Mouse left ventricle proteome after aortic constriction, with and without enalapril plus metoprolol

Mice underwent either transverse aortic constriction (TAC), which tightens the aorta and imposes pressure overload leading to heart failure with reduced ejection fraction, or a sham operation. Eight weeks after surgery, osmotic pumps delivered either saline or a combination of enalapril, an angiotensin-converting enzyme inhibitor, and metoprolol, a β1-adrenergic receptor blocker, for two weeks. Left ventricles were then analysed by label-free proteomics. The four groups separate the effect of pressure overload from the effect of the standard heart-failure drug combination.

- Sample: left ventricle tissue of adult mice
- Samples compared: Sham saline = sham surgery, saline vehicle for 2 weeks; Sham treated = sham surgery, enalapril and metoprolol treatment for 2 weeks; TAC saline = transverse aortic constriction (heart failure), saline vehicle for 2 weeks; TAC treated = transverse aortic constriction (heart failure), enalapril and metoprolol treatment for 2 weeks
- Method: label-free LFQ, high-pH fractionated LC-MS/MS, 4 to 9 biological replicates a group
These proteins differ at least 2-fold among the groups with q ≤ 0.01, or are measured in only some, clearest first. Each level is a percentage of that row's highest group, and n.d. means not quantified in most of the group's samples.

symbol	protein	Sham saline	Sham treated	TAC saline	TAC treated
Myh7	Myosin-7	3	19	21	100
Nppb	Natriuretic peptides B	n.d.	20	74	100
Ankrd1	Ankyrin repeat domain-containing protein 1	26	32	92	100
Abat	4-aminobutyrate aminotransferase, mitochondrial	43	71	74	100
Gnb3	Guanine nucleotide-binding protein G(I)/G(S)/G(T) subunit beta-3	39	64	77	100
Fn1	Fibronectin	100	35	73	60
Mrc2	C-type mannose receptor 2	35	45	92	100
Magi3	Membrane-associated guanylate kinase, WW and PDZ domain-containing protein 3	36	n.d.	100	n.d.
Comt	Catechol O-methyltransferase	49	66	83	100
Klhl40	Kelch-like protein 40	54	44	100	87
Tppp	Tubulin polymerization-promoting protein	100	82	46	50
Fhl2	Four and a half LIM domains protein 2	100	73	70	50
Maob	Amine oxidase [flavin-containing] B	100	77	56	50

Classic markers of pressure-overload remodelling and the fetal gene programme are raised after constriction: B-type natriuretic peptide (Nppb) and Ankrd1 are highest in the two TAC groups, and β-myosin heavy chain (Myh7) is highest in treated TAC hearts. Nppb was not detected in sham saline hearts. Fhl2, Maob and Tppp are highest in sham saline hearts and lower after constriction. Few proteins pass the test for variation across the groups. This fits the study's finding that two weeks of treatment did not significantly change the failing-heart proteome.